Protein profiles of human SH-SY5Y neuroblastoma cells across six days of four retinoic acid-based differentiation protocols [1-105 of 2116]

SH-SY5Y is a human neuroblastoma line commonly differentiated into neuron-like cells. Here undifferentiated cells grown in 10% fetal bovine serum were compared with cells harvested daily over six days under four protocols: retinoic acid alone or retinoic acid followed by the phorbol ester TPA, each in either 10% or 3% serum. Retinoic acid drives neuronal differentiation through nuclear receptors, while TPA is a potent activator of protein kinase C; in the sequential protocols TPA was added at a medium change on day 3. The line contains both neuroblastic and flat Schwann-like cell types, whose proportions shift with treatment.

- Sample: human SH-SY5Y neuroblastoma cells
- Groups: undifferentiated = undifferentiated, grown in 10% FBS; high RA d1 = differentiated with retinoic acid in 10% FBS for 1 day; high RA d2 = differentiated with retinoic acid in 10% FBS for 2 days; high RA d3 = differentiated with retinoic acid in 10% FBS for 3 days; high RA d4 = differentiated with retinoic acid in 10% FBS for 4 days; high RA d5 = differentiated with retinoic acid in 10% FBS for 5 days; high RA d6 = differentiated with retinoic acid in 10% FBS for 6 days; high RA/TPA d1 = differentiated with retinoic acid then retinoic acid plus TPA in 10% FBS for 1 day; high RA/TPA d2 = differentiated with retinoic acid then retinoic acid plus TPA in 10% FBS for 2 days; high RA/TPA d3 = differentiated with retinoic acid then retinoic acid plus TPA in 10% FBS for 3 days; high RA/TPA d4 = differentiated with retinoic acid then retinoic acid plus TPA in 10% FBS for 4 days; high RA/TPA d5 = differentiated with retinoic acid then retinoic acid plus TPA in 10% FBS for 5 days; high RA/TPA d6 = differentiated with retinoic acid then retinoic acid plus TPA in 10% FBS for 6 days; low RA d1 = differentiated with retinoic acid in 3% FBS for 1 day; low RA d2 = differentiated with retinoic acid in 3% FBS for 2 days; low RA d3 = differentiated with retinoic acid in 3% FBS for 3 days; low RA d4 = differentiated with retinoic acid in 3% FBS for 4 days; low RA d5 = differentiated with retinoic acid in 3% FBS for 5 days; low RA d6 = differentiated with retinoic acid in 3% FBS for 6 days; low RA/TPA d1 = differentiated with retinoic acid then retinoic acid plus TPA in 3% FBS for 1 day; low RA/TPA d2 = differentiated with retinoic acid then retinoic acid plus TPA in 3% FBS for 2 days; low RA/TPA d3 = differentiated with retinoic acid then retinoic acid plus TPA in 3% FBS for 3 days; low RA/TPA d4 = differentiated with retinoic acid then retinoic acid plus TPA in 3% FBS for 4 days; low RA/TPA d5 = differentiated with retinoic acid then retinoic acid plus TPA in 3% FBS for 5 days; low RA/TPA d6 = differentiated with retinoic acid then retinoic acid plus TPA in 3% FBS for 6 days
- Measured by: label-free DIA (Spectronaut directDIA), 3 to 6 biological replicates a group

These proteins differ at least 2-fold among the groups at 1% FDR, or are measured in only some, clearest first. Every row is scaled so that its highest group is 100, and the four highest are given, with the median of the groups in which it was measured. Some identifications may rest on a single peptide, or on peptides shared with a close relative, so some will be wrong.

Tissue factor pathway inhibitor 2 (TFPI2): high RA/TPA d6 (100), high RA/TPA d5 (94), low RA/TPA d6 (72), low RA/TPA d5 (72), median of 25 (2); Cellular retinoic acid-binding protein 2 (CRABP2): low RA/TPA d3 (100), low RA d4 (80), low RA d5 (76), low RA/TPA d4 (71), median of 25 (52); Secretogranin-1 (CHGB): low RA/TPA d6 (100), low RA/TPA d5 (96), high RA d6 (78), low RA d5 (68), median of 25 (35); Retrotransposon-derived protein PEG10 (PEG10): high RA/TPA d4 (100), low RA/TPA d4 (83), high RA/TPA d5 (54), low RA/TPA d5 (38), median of 25 (5); VIP peptides (VIP): high RA/TPA d5 (100), low RA/TPA d4 (96), high RA/TPA d4 (96), high RA/TPA d6 (68), median of 25 (15); Protein kinase C alpha type (PRKCA): high RA d3 (100), high RA/TPA d2 (96), high RA/TPA d3 (91), high RA/TPA d1 (88), median of 25 (75); Protein kinase C eta type (PRKCH/PRKCE): undifferentiated (100), low RA d2 (97), high RA/TPA d1 (96), high RA/TPA d2 (96), median of 25 (81); Neurosecretory protein VGF (VGF): low RA/TPA d4 (100), low RA/TPA d5 (91), high RA/TPA d5 (81), low RA/TPA d6 (69), median of 25 (59); Secretogranin-2 (SCG2): low RA/TPA d4 (100), low RA d5 (81), high RA/TPA d4 (81), low RA/TPA d5 (80), median of 25 (68); Neuronal pentraxin-2 (NPTX2): low RA d6 (100), low RA/TPA d6 (83), low RA/TPA d5 (71), high RA d6 (71), median of 25 (35); Galanin peptides (GAL): low RA/TPA d4 (100), low RA/TPA d5 (99), low RA d5 (78), low RA/TPA d6 (77), median of 25 (49); Pro-neuropeptide Y (NPY): high RA/TPA d6 (100), high RA/TPA d5 (97), low RA/TPA d5 (56), low RA/TPA d6 (55), median of 25 (10); A disintegrin and metalloproteinase with thrombospondin motifs 9 (ADAMTS9): high RA/TPA d6 (100), high RA d6 (95), high RA/TPA d5 (95), high RA d5 (72), median of 25 (42); Ribonucleoside-diphosphate reductase large subunit (RRM1): undifferentiated (100), high RA d1 (92), high RA/TPA d1 (73), low RA d1 (66), median of 25 (27); Clusterin (CLU): low RA/TPA d4 (100), low RA/TPA d5 (84), low RA/TPA d6 (71), high RA/TPA d4 (60), median of 25 (13); Cysteine-rich secretory protein LCCL domain-containing 1 (CRISPLD1): low RA d2 (100), low RA d6 (99), low RA/TPA d3 (97), low RA/TPA d2 (94), median of 25 (57); Neuromodulin (GAP43): high RA/TPA d6 (100), low RA/TPA d5 (96), low RA/TPA d6 (89), high RA/TPA d5 (86), median of 25 (24); Neural cell adhesion molecule 2 (NCAM2): high RA d6 (100), low RA d6 (76), high RA d5 (67), low RA d5 (64), median of 25 (20); 3'-5' exoribonuclease 1 (ERI1): high RA d3 (100), high RA d2 (78), high RA/TPA d3 (76), high RA/TPA d2 (66), median of 25 (43); Squalene synthase (FDFT1): low RA d2 (100), low RA d3 (92), low RA/TPA d3 (89), low RA/TPA d2 (86), median of 25 (55); Transgelin (TAGLN): undifferentiated (100), high RA/TPA d2 (57), high RA/TPA d1 (54), high RA d1 (54), median of 25 (17).
Proto-oncogene tyrosine-protein kinase receptor Ret (RET): low RA d2 (100), low RA d1 (93), high RA/TPA d3 (76), high RA/TPA d2 (74), median of 25 (64); Carboxypeptidase E (CPE): low RA/TPA d6 (100), low RA/TPA d5 (93), high RA/TPA d6 (75), low RA d6 (75), median of 25 (47); Argininosuccinate lyase (ASL): high RA/TPA d6 (100), low RA/TPA d6 (98), high RA/TPA d5 (86), low RA/TPA d5 (82), median of 25 (60); Thymidylate synthase (TYMS): high RA/TPA d1 (100), high RA d1 (92), undifferentiated (88), low RA/TPA d1 (68), median of 25 (42); Ubiquitin-conjugating enzyme E2 T (UBE2T): high RA d1 (100), undifferentiated (94), high RA/TPA d1 (94), low RA d6 (72), median of 25 (49); Ras GTPase-activating protein 4 (RASA4): high RA d1 (100), high RA d2 (83), low RA d1 (69), high RA d3 (63), median of 25 (28); Integrin alpha-2 (ITGA2): high RA/TPA d6 (100), high RA/TPA d5 (79), low RA/TPA d4 (65), low RA/TPA d5 (63), median of 25 (17); Insulin-like growth factor 2 (IGF2): low RA d6 (100), low RA d5 (74), low RA d3 (74), low RA d2 (69), median of 25 (25); Dihydropyrimidinase-related protein 3 (DPYSL3): low RA/TPA d6 (100), low RA/TPA d5 (86), low RA d6 (77), low RA d5 (73), median of 25 (46); Metalloproteinase inhibitor 1 (TIMP1): low RA/TPA d4 (100), low RA/TPA d5 (79), low RA/TPA d6 (79), high RA/TPA d6 (77), median of 25 (30); Dickkopf-related protein 1 (DKK1): low RA/TPA d5 (100), low RA/TPA d6 (96), high RA/TPA d5 (68), low RA/TPA d4 (67), median of 25 (26); Hydroxymethylglutaryl-CoA synthase, cytoplasmic (HMGCS1): low RA/TPA d1 (100), low RA/TPA d2 (88), low RA/TPA d5 (81), low RA/TPA d3 (79), median of 25 (61); Cytochrome P450 26A1 (CYP26A1): high RA/TPA d2 (100), high RA d3 (100), low RA d1 (90), high RA d1 (77), median of 24 (45); Nuclear factor NF-kappa-B p100 subunit (NFKB2): high RA/TPA d6 (100), high RA/TPA d5 (90), high RA/TPA d4 (67), low RA/TPA d5 (56), median of 25 (24); Copper-transporting ATPase 1 (ATP7A): high RA d6 (100), high RA d4 (93), high RA/TPA d3 (82), high RA d5 (81), median of 25 (59); Phospholipid hydroperoxide glutathione peroxidase GPX4 (GPX4): high RA d4 (100), high RA d1 (95), high RA d2 (90), high RA/TPA d4 (77), median of 25 (56); Selenoprotein H (SELENOH): high RA d3 (100), high RA d1 (82), high RA d2 (81), high RA d4 (81), median of 25 (45); Dachshund homolog 1 (DACH1): low RA d6 (100), low RA d5 (88), low RA d4 (81), low RA/TPA d3 (62), median of 25 (41); Major vault protein (MVP): high RA/TPA d6 (100), high RA/TPA d5 (69), high RA d6 (56), low RA/TPA d5 (54), median of 25 (19); Rho GTPase-activating protein 36 (ARHGAP36): low RA/TPA d6 (100), low RA/TPA d5 (93), high RA/TPA d6 (80), low RA d6 (62), median of 25 (15); Perilipin-2 (PLIN2): low RA d5 (100), low RA d6 (96), low RA/TPA d6 (91), low RA d4 (88), median of 25 (38).
Receptor-type tyrosine-protein phosphatase epsilon (PTPRE): high RA/TPA d6 (100), high RA/TPA d5 (73), low RA/TPA d6 (60), low RA/TPA d5 (58), median of 25 (25); Collagen alpha-1(III) chain (COL3A1): low RA/TPA d1 (100), high RA/TPA d2 (87), high RA/TPA d1 (84), undifferentiated (61), median of 25 (29); Asparagine synthetase [glutamine-hydrolyzing] (ASNS): low RA/TPA d1 (100), undifferentiated (88), high RA/TPA d1 (86), low RA d1 (81), median of 25 (45); Ribonucleoside-diphosphate reductase subunit M2 (RRM2): high RA/TPA d1 (100), high RA d1 (86), undifferentiated (72), low RA/TPA d1 (58), median of 25 (37); Ubiquitin-conjugating enzyme E2 C (UBE2C): high RA d1 (100), high RA/TPA d1 (95), undifferentiated (80), low RA/TPA d1 (72), median of 25 (50); ProSAAS (PCSK1N): low RA/TPA d3 (100), low RA d5 (95), low RA d6 (95), low RA d4 (85), median of 25 (46); Galectin-1 (LGALS1): high RA/TPA d6 (100), high RA/TPA d5 (81), low RA/TPA d5 (63), low RA/TPA d6 (63), median of 25 (35); Microfibrillar-associated protein 2 (MFAP2): low RA/TPA d5 (100), low RA/TPA d6 (97), low RA d5 (75), low RA d6 (72), median of 25 (39); Flavin reductase (NADPH) (BLVRB): high RA/TPA d6 (100), low RA/TPA d6 (97), high RA/TPA d5 (91), low RA/TPA d5 (83), median of 25 (63); Synaptopodin (SYNPO): high RA d1 (100), low RA d1 (92), undifferentiated (81), high RA/TPA d1 (78), median of 25 (57); TRPM8 channel-associated factor 1 (TCAF1): high RA/TPA d4 (100), high RA/TPA d5 (86), low RA/TPA d4 (81), high RA d4 (75), median of 25 (46); Phospholipid phosphatase 3 (PLPP3): undifferentiated (100), low RA d1 (41), high RA d6 (31), high RA d1 (28), median of 18 (11); Syndecan-2 (SDC2): undifferentiated (100), high RA d1 (64), high RA/TPA d1 (56), high RA/TPA d2 (48), median of 25 (31); Netrin receptor UNC5B (UNC5B): high RA/TPA d1 (100), high RA d1 (92), high RA/TPA d2 (76), high RA d4 (73), median of 25 (45); Integrin alpha-1 (ITGA1): high RA d6 (100), low RA d5 (85), low RA d6 (78), high RA d5 (73), median of 25 (43); Gamma-adducin (ADD3): high RA/TPA d3 (100), low RA d6 (99), high RA d6 (96), low RA d3 (89), median of 25 (75); Neurotrypsin (PRSS12): high RA d6 (100), high RA/TPA d5 (72), high RA d5 (66), low RA d6 (61), median of 25 (33); Vimentin (VIM): high RA/TPA d6 (100), high RA/TPA d5 (95), undifferentiated (84), high RA/TPA d4 (77), median of 25 (52); Growth/differentiation factor 10 (GDF10): low RA d6 (100), high RA d6 (82), low RA d5 (43), low RA d4 (33), median of 23 (15); BTB/POZ domain-containing protein KCTD12 (KCTD12): undifferentiated (100), high RA/TPA d4 (74), high RA/TPA d6 (71), low RA/TPA d4 (70), median of 25 (38); Ras-related protein Rab-27A (RAB27A): high RA/TPA d5 (100), high RA/TPA d6 (100), high RA d6 (98), high RA d5 (92), median of 25 (51).
Galectin-3-binding protein (LGALS3BP): high RA/TPA d6 (100), low RA/TPA d6 (95), high RA/TPA d5 (83), low RA/TPA d5 (82), median of 25 (44); Nicotinamide N-methyltransferase (NNMT): high RA d6 (100), high RA d5 (68), high RA d4 (35), high RA/TPA d1 (32), median of 25 (20); Procollagen C-endopeptidase enhancer 1 (PCOLCE): low RA d5 (100), low RA d6 (91), low RA/TPA d5 (86), high RA d6 (85), median of 25 (60); Nuclear receptor coactivator 7 (NCOA7): low RA d6 (100), high RA/TPA d3 (95), high RA/TPA d6 (90), high RA d5 (86), median of 25 (75); Neuroendocrine protein 7B2 (SCG5): low RA d5 (100), low RA d6 (99), low RA/TPA d6 (93), low RA/TPA d5 (93), median of 24 (55); Programmed cell death protein 4 (PDCD4): undifferentiated (100), low RA d1 (80), high RA d3 (77), high RA d2 (74), median of 25 (59); Paired mesoderm homeobox protein 2B (PHOX2B): undifferentiated (100), low RA/TPA d6 (73), low RA/TPA d5 (69), high RA/TPA d5 (60), median of 25 (30); EMILIN-1 (EMILIN1): high RA d6 (100), high RA d5 (68), low RA d5 (58), low RA d6 (55), median of 25 (38); cAMP-dependent protein kinase type I-alpha regulatory subunit (PRKAR1A): high RA d1 (100), undifferentiated (87), high RA/TPA d1 (81), low RA d1 (70), median of 25 (45); Midkine (MDK): low RA d6 (100), high RA d6 (95), high RA/TPA d6 (83), low RA d5 (74), median of 25 (43); Chromogranin-A (CHGA): low RA d5 (100), low RA d6 (91), low RA d4 (64), high RA d6 (53), median of 25 (29); Fibulin-1 (FBLN1): high RA d6 (100), low RA d6 (88), low RA d5 (81), low RA/TPA d3 (79), median of 25 (58); Glutathione peroxidase 1 (GPX1): high RA d4 (100), high RA d5 (85), high RA d3 (85), high RA d6 (80), median of 25 (56); Tight junction protein 2 (TJP2): high RA/TPA d1 (100), high RA/TPA d4 (93), undifferentiated (88), high RA d1 (86), median of 25 (58); Di-N-acetylchitobiase (CTBS): high RA/TPA d6 (100), low RA/TPA d6 (87), high RA/TPA d5 (77), high RA d6 (72), median of 25 (46); Actin, cytoplasmic 2 (ACTG1): low RA/TPA d6 (100), high RA/TPA d6 (77), low RA/TPA d5 (66), low RA d6 (55), median of 25 (27); Nucleolar and coiled-body phosphoprotein 1 (NOLC1): undifferentiated (100), low RA d1 (83), low RA/TPA d1 (82), high RA/TPA d1 (78), median of 25 (47); Inositol-3-phosphate synthase 1 (ISYNA1): low RA/TPA d3 (100), low RA/TPA d6 (94), high RA/TPA d3 (90), low RA d5 (85), median of 25 (73); DDB1- and CUL4-associated factor 7 (DCAF7): high RA/TPA d5 (100), low RA/TPA d5 (99), low RA d6 (99), low RA/TPA d4 (94), median of 25 (70); Secretogranin-3 (SCG3): low RA d4 (100), low RA d5 (99), low RA d6 (93), low RA/TPA d3 (86), median of 25 (47); Thymidine kinase, cytosolic (TK1): high RA d1 (100), high RA/TPA d1 (90), low RA d6 (77), low RA/TPA d3 (75), median of 25 (55).
Glutathione peroxidase 3 (GPX3): high RA d6 (100), high RA d5 (61), high RA d4 (14), high RA d2 (9), median of 20 (6); Dehydrogenase/reductase SDR family member 1 (DHRS1): high RA/TPA d6 (100), low RA/TPA d6 (89), high RA d6 (89), high RA/TPA d3 (82), median of 25 (58); Protein S100-A4 (S100A4): undifferentiated (100), high RA/TPA d1 (81), low RA/TPA d1 (62), high RA d1 (47), median of 25 (29); GTP cyclohydrolase 1 (GCH1): low RA/TPA d6 (100), high RA/TPA d6 (93), low RA/TPA d5 (78), low RA/TPA d4 (73), median of 25 (37); VPS10 domain-containing receptor SorCS1 (SORCS1): high RA/TPA d6 (100), low RA/TPA d6 (95), high RA/TPA d5 (83), low RA/TPA d5 (76), median of 25 (34); Slit homolog 1 protein (SLIT1): low RA d6 (100), low RA/TPA d1 (89), high RA d6 (68), high RA/TPA d1 (62), median of 25 (34); Metalloproteinase inhibitor 2 (TIMP2): low RA/TPA d6 (100), low RA d6 (95), low RA/TPA d5 (90), low RA d5 (80), median of 25 (47); Insulin-like growth factor-binding protein 2 (IGFBP2): high RA/TPA d5 (100), high RA/TPA d6 (99), low RA/TPA d5 (95), low RA/TPA d6 (87), median of 25 (58); Fatty acyl-CoA reductase 1 (FAR1): low RA d1 (100), low RA d2 (97), low RA/TPA d2 (94), high RA d1 (94), median of 25 (35); Protein S100-A6 (S100A6): low RA/TPA d6 (100), high RA/TPA d6 (83), high RA/TPA d4 (77), low RA/TPA d5 (77), median of 25 (30); NADH dehydrogenase [ubiquinone] 1 alpha subcomplex subunit 9, mitochondrial (NDUFA9): high RA d6 (100), low RA d6 (82), high RA/TPA d6 (79), high RA/TPA d5 (77), median of 25 (44); Protein-tyrosine sulfotransferase 1 (TPST1): high RA d5 (100), high RA d6 (95), high RA/TPA d5 (89), high RA/TPA d6 (84), median of 25 (62); Prelamin-A/C (LMNA): high RA/TPA d6 (100), high RA/TPA d5 (88), high RA/TPA d4 (59), low RA/TPA d5 (57), median of 25 (33); SH2 domain-containing adapter protein D (SHD): high RA d1 (100), high RA d2 (90), low RA d4 (86), high RA d3 (86), median of 25 (74); 1-phosphatidylinositol 4,5-bisphosphate phosphodiesterase delta-1 (PLCD1): high RA/TPA d6 (100), low RA/TPA d6 (84), high RA/TPA d5 (81), low RA/TPA d5 (75), median of 25 (52); Bifunctional methylenetetrahydrofolate dehydrogenase/cyclohydrolase, mitochondrial (MTHFD2): low RA/TPA d1 (100), high RA/TPA d1 (87), low RA d1 (81), undifferentiated (75), median of 25 (37); Retrotransposon Gag-like protein 8C (RTL8C): low RA/TPA d4 (100), high RA/TPA d4 (97), low RA/TPA d5 (84), low RA/TPA d6 (75), median of 25 (41); Centromere protein F (CENPF): high RA d1 (100), high RA/TPA d5 (85), high RA d6 (79), high RA d5 (76), median of 25 (53); Ferritin light chain (FTL): high RA d4 (100), high RA d5 (86), undifferentiated (79), high RA/TPA d1 (77), median of 23 (27); Pro-cathepsin H (CTSH): high RA d6 (100), low RA d6 (78), high RA d5 (65), high RA d4 (63), median of 25 (44); Insulin receptor substrate 2 (IRS2): low RA/TPA d4 (100), high RA/TPA d4 (95), high RA/TPA d5 (81), high RA/TPA d6 (74), median of 25 (50).

Neuropeptides and neurosecretory proteins rank prominently: VIP, NPY, TFPI2 and GAP43 peak late in the high-serum retinoic acid/TPA series, while secretogranins, VGF, galanin and carboxypeptidase E peak in the low-serum retinoic acid/TPA series. Proliferation-linked enzymes such as RRM1, TYMS and UBE2T are highest in undifferentiated cells or on day 1, and the retinoic acid target CRABP2 peaks in treated cells. Because the line mixes neuroblastic and Schwann-like cells, part of each profile may reflect a shift in cell-type proportions rather than changes within single cells. The replicates are separate cultures of one cell line from a single patient, not samples from different individuals.